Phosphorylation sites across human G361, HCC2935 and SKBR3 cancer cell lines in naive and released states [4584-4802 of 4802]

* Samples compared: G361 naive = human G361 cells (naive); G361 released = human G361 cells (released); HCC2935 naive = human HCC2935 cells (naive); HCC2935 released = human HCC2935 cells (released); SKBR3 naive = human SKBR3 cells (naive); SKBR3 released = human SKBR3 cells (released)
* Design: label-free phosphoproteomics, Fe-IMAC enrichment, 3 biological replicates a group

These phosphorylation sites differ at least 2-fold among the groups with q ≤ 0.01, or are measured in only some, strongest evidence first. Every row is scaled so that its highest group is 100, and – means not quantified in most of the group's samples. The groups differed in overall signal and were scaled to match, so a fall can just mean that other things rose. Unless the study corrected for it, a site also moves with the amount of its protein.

Symbol,Residue,Accession,G361 naive,G361 released,HCC2935 naive,HCC2935 released,SKBR3 naive,SKBR3 released
TCF20,S1322,Q9UGU0,–,76,97,78,100,81
RANBP2,S2900,P49792,71,100,–,–,70,–
HIVEP2,S2118,P31629,–,80,100,79,–,–
NEFH,S532,P12036,78,100,–,–,–,–
VASP,T316,P50552,79,87,–,100,–,–
ADAR,S823,P55265,98,100,–,71,81,–
CAMSAP3,S431,Q9P1Y5,–,–,–,–,83,100
LAD1,S356,O00515,–,–,100,78,97,92
TMC5,S270,Q6UXY8,–,–,92,100,–,–
TSPYL2,S164,Q9H2G4,–,–,–,93,100,74
SHROOM3,S1441,Q8TF72,–,–,81,97,78,100
AFDN,S246,P55196,–,–,80,85,100,91
PNN,S443,Q9H307,–,–,77,100,–,–
AHCTF1,S1944,Q8WYP5,80,76,–,–,100,80
VIM,S420,P08670,71,100,–,–,–,–
ERBB2,T1060,P04626,–,–,–,–,100,83
HELZ,T1163,P42694,100,–,–,–,80,–
GEM/RRAD/REM2,S289,P55040,91,100,–,–,–,–
GARIN6,S133,Q8NEG0,100,79,–,–,–,–
AMOT,S714,Q4VCS5,–,–,80,100,–,–
SH2D3A,S218,Q9BRG2,–,–,100,79,–,–
MDC1,T301,Q14676,–,–,–,–,100,77
ATG9A,S735,Q7Z3C6,–,–,–,–,79,100
SSH2,S1217,Q76I76,–,–,–,–,100,90
CTNND1,S864,O60716,–,–,93,100,–,–
KDM2A,T713,Q9Y2K7,–,–,100,–,76,100
CRYBG1,S424,Q9Y4K1,–,–,–,78,100,77
SIPA1L1,S1433,O43166,–,–,100,91,–,–
HS1BP3,S249,Q53T59,100,94,75,94,–,–
LAD1,S365,O00515,–,–,–,100,80,97
NDRG1,S342,Q92597,–,–,–,–,81,100
ANKRD34A,S473,Q69YU3,77,100,–,–,–,–
SRRM2,T1177,Q9UQ35,–,–,78,–,81,100
SHROOM3,S677,Q8TF72,–,–,82,100,78,98
CRYBG1,S941,Q9Y4K1,–,–,100,80,–,–
FMNL1,S624,O95466,82,100,–,–,–,–
SCEL,S10,O95171,–,–,100,76,–,–
VPS13D,T1761 and/or S1765,Q5THJ4,–,88,–,–,100,96
TACC2,S758,O95359,–,–,–,–,100,83
PRUNE2,S576,Q8WUY3,77,100,–,–,–,–
LMO7,S1516,Q8WWI1,–,–,100,80,–,–
FMN1,S518,Q68DA7,79,100,–,–,–,–
NKTR,S1146,P30414,–,–,90,85,100,–
PLEKHA4,S164,Q9H4M7,100,81,–,–,–,–
PKP3,T178,Q9Y446,–,–,–,–,83,100
IMPDH2,S160,P12268,–,–,–,–,100,83
NEFH,S787,P12036,100,82,–,–,–,–
FXR2,T598,P51116,–,100,100,77,–,–
PRKD3,S44,O94806,86,100,–,–,–,–
CREM,S271,Q03060,100,81,–,–,–,–
MICAL1,T475,Q8TDZ2,85,100,–,–,–,–
SRRM2,T1472,Q9UQ35,92,100,–,–,82,–
OGFR,S484,Q9NZT2,100,85,–,–,–,–
IRS2,T520,Q9Y4H2,85,100,–,–,–,–
PDE3A,S312,Q14432,100,84,–,–,–,–
ITGB4,S1518,P16144,–,–,80,100,–,–
SOX10,S45,P56693,100,83,–,–,–,–
SON,S283,P18583,82,89,–,–,100,80
CLIP1,S306,P30622,87,100,–,–,–,–
DPYSL3,T509,Q14195,83,100,–,–,–,–
TMEM131,S1375,Q92545,100,84,–,–,88,–
ADD2,S592,P35612,85,100,–,–,–,–
PPP1R9A,S160,Q9ULJ8,–,–,100,88,–,–
ITSN1,S559,Q15811,85,100,–,–,–,–
NES,S1286,P48681,100,83,–,–,–,–
TAMALIN,T77,Q7Z6J2,86,100,–,–,–,–
LRWD1,S251,Q9UFC0,100,88,–,–,–,95
COPRS,S31,Q9NQ92,100,85,–,–,–,–
PURB,S304,Q96QR8,–,–,100,83,–,–
ZEB2,S1122,O60315,100,86,–,–,–,–
AHNAK2,S842,Q8IVF2,–,–,100,87,–,–
TNS1,S1373,Q9HBL0,–,–,100,86,–,85
LSR,S464,Q86X29,–,–,100,95,83,89
FMN1,S168,Q68DA7,100,85,–,–,–,–
SATB2,S594,Q9UPW6,100,88,–,–,–,–
GLCCI1,S79,Q86VQ1,–,–,–,–,96,100
ABL2,S620,P42684,100,96,84,94,89,–
MLANA,S117,Q16655,88,100,–,–,–,–
FMN1,S201,Q68DA7,88,100,–,–,–,–
KRT8,S37,P05787,–,–,98,100,89,96
VIM,S7,P08670,97,100,–,–,–,–
RIPOR1,S351,Q6ZS17,97,100,–,–,–,–
SNX1,T41,Q13596,–,–,–,–,89,100
PRPF38B,S5,Q5VTL8,94,100,–,–,–,–
GPRC5A,Y347,Q8NFJ5,–,–,87,100,–,–
DCBLD2,S724,Q96PD2,–,–,86,100,–,–
SOX10,T240,P56693,89,100,–,–,–,–
SCEL,T112,O95171,–,–,88,100,–,–
ACIN1,S898,Q9UKV3,95,–,–,86,100,–
DAB2IP,S702,Q5VWQ8,–,–,88,100,–,–
NEFH,S546,P12036,90,100,–,–,–,–
AHNAK2,S1112,Q8IVF2,–,–,100,89,–,–
WIPF3,S149,A6NGB9,100,88,–,–,–,–
MYO9B,S1992,Q13459,95,100,–,–,–,–
BCAS1,S399,O75363,–,–,–,–,90,100
CARD11,S925,Q9BXL7,–,–,90,100,–,–
AKAP12,S514,Q02952,92,100,–,–,–,–
SLC26A2,S12,P50443,95,100,–,–,–,91
SARG,S508,Q9BW04,–,–,90,100,–,–
CWC25,S218,Q9NXE8,–,–,90,100,–,–
VIM,S430,P08670,91,100,–,–,–,–
GPRIN1,S704,Q7Z2K8,–,100,90,–,–,–
DCBLD2,S727,Q96PD2,–,–,89,100,–,–
TDRD1,S462,Q9BXT4,–,–,–,–,100,90
SF3B1,T273,O75533,100,90,–,–,–,–
NEDD4L,S464,Q96PU5,97,100,–,–,–,–
C11orf96,S96,Q7Z7L8,91,100,–,–,–,–
ZNF185,S131,O15231,–,–,100,92,–,–
PRUNE2,S597,Q8WUY3,100,91,–,–,–,–
CBX8,S311,Q9HC52,–,–,100,95,100,90
CTNNAL1,S538,Q9UBT7,92,94,100,92,–,–
NEFH,S620,P12036,100,92,–,–,–,–
MBP,S205,P02686,100,92,–,–,–,–
SPATS2L,S120,Q9NUQ6,–,–,91,100,–,–
ERF,T3,P50548,100,91,–,–,–,–
ITPKB,S204,P27987,97,100,–,–,–,–
PLEKHA4,S313,Q9H4M7,92,100,–,–,–,–
BCAS1,S442,O75363,–,–,–,–,100,92
PWP1,S50,Q13610,97,100,–,–,–,–
DLL3,T532,Q9NYJ7,100,94,–,–,–,–
DIDO1,S1260,Q9BTC0,100,95,–,–,–,–
CC2D1A,T120,Q6P1N0,–,–,–,100,99,94
SVIL,S1120,O95425,–,–,100,93,–,–
SYTL2,S493,Q9HCH5,–,–,93,100,–,–
PRUNE2,S2211,Q8WUY3,93,100,–,–,–,–
FSD1,S313,Q9BTV5,100,94,–,–,–,–
CCDC149,S313,Q6ZUS6,–,–,100,96,–,–
RAB14,S180,P61106,93,100,–,–,–,–
DACT3,S426,Q96B18,93,100,–,–,–,–
CRELD2,S70,Q6UXH1,–,–,94,100,–,–
ROBO1,T1240,Q9Y6N7,97,100,–,–,–,–
PTPN12,S332,Q05209,–,–,–,–,94,100
NCOR2,S1971,Q9Y618,100,97,–,–,–,–
GPRC5A,Y350,Q8NFJ5,–,–,100,95,–,–
WIPF3,S128,A6NGB9,95,100,–,–,–,–
STXBP5,S782,Q5T5C0,–,–,–,–,95,100
GEM,S23,P55040,100,96,–,–,–,–
MARK2,S40,Q7KZI7,–,–,–,–,100,95
FZD6,S653,O60353,–,96,–,95,100,–
GALNT7,S103,Q86SF2,–,–,100,99,–,–
IRS2,T404,Q9Y4H2,96,100,–,–,–,–
ANKRD34A,S461,Q69YU3,100,96,–,–,–,–
PCBP1,S190,Q15365,96,100,–,–,97,–
SYTL2,S278,Q9HCH5,–,–,100,99,–,–
MITF,S516,O75030,96,100,–,–,–,–
ETV3,S139,P41162,98,100,–,–,–,–
TNS1,S1497,Q9HBL0,–,–,–,–,100,96
CRACD,S874,Q6ZU35,96,100,–,–,–,–
SOX10,S221,P56693,97,100,–,–,–,–
SOX10,S24,P56693,100,98,–,–,–,–
ARHGAP21,S1099,Q5T5U3,98,100,–,–,–,–
FMNL1,S184,O95466,98,100,–,–,–,–
CARD11,S512,Q9BXL7,–,–,98,100,–,–
ZEB2,S784,O60315,100,98,–,–,–,–
BCAS1,S552,O75363,–,–,–,–,100,100
WIPF3,S132,A6NGB9,100,99,–,–,–,–
DACT3,S316,Q96B18,99,100,–,–,–,–
SH3PXD2B,S291,A1X283,100,100,–,–,–,–
DUSP9,S16,Q99956,99,100,–,–,–,–
ZEB2,T782,O60315,100,99,–,–,–,–
MLANA,S87,Q16655,100,99,–,–,–,–
STARD3NL,S193,O95772,–,–,–,–,100,100
FMN1,S530,Q68DA7,100,100,–,–,–,–
HNRNPUL2,S168,Q1KMD3,100,–,–,–,–,100
GJA5,S120,P36382,–,–,–,–,100,100
SLC6A15,S55,Q9H2J7,100,100,–,–,–,–
MAP1B,S1400,P46821,100,100,–,–,–,–
PRKRA,T171,O75569,–,100,–,–,–,–
AHNAK2,T228,Q8IVF2,–,–,100,–,–,–
TNC,S72,P24821,–,–,–,100,–,–
TJP1,S899,Q07157,–,–,100,–,–,–
ARHGEF2,S122,Q92974,–,100,–,–,–,–
PPP1R3D,S25,O95685,–,–,–,–,–,100
MAPT,S516,P10636,–,100,–,–,–,–
ERBB2,Y1248,P04626,–,–,–,–,100,–
VCX2/VCX3A/VCX/…,S27,Q9H322,–,100,–,–,–,–
SEMA6A,T757,Q9H2E6,–,100,–,–,–,–
ANXA2/ANXA2P2,T19,P07355,–,–,100,–,–,–
CAMK4,S356,Q16566,100,–,–,–,–,–
DOCK5,S1287,Q9H7D0,–,–,100,–,–,–
ITGB4,S1501,P16144,–,–,100,–,–,–
PDE3A,S294,Q14432,–,100,–,–,–,–
COBLL1,S441,Q53SF7,–,–,100,–,–,–
DPF2,S142,Q92785,–,100,–,–,–,–
TFAP4,S124,Q01664,–,100,–,–,–,–
ADD2,S701,P35612,100,–,–,–,–,–
N4BP3,S176,O15049,–,–,–,–,100,–
FLNB,S2135,O75369,–,–,–,100,–,–
RREB1,S1219,Q92766,–,–,–,100,–,–
PLA2G4A,S727,P47712,–,–,100,–,–,–
C6orf132,T68,Q5T0Z8,–,–,100,–,–,–
NUP153,T102,P49790,–,100,–,–,–,–
RPP30,S251,P78346,–,–,–,100,–,–
MAP3K2,S239,Q9Y2U5,–,–,–,–,–,100
TACC2,S2440,O95359,–,–,–,–,–,100
FXR1,S432,P51114,100,–,–,–,–,–
TPD52,S159,P55327,–,–,–,–,–,100
MICALL1,S621,Q8N3F8,–,–,–,–,100,–
VCL,S345,P18206,–,–,100,–,–,–
USP39,S46,Q53GS9,–,100,–,–,–,–
CEP170,S1167,Q5SW79,100,–,–,–,–,–
SEC16A,S2291,O15027,–,–,–,100,–,–
RPS6KB1,S447,P23443,–,100,–,–,–,–
HIVEP2,S563,P31629,–,100,–,–,–,–
CLASP2,S455,O75122,–,100,–,–,–,–
ZBED4,S624,O75132,–,–,–,–,–,100
ERBB3,S982,P21860,–,–,–,–,–,100
VIM,T426,P08670,–,100,–,–,–,–
RRAGC/RRAGD,S95,Q9HB90,–,100,–,–,–,–
DSG2,S701,Q14126,–,–,–,–,100,–
ANKRD34A,S291,Q69YU3,–,100,–,–,–,–
CUTC,S17,Q9NTM9,–,–,–,–,100,–
SRCAP,S3016,Q6ZRS2,–,–,–,–,100,–
NCKAP5L,S496,Q9HCH0,–,100,–,–,–,–
SMARCA1,T118,P28370,100,–,–,–,–,–
UBE2O,S401,Q9C0C9,–,–,100,–,–,–
AKAP1,S151,Q92667,–,–,100,–,–,–
LRBA,S2064,P50851,–,–,–,100,–,–
SAV1,S90,Q9H4B6,–,–,100,–,–,–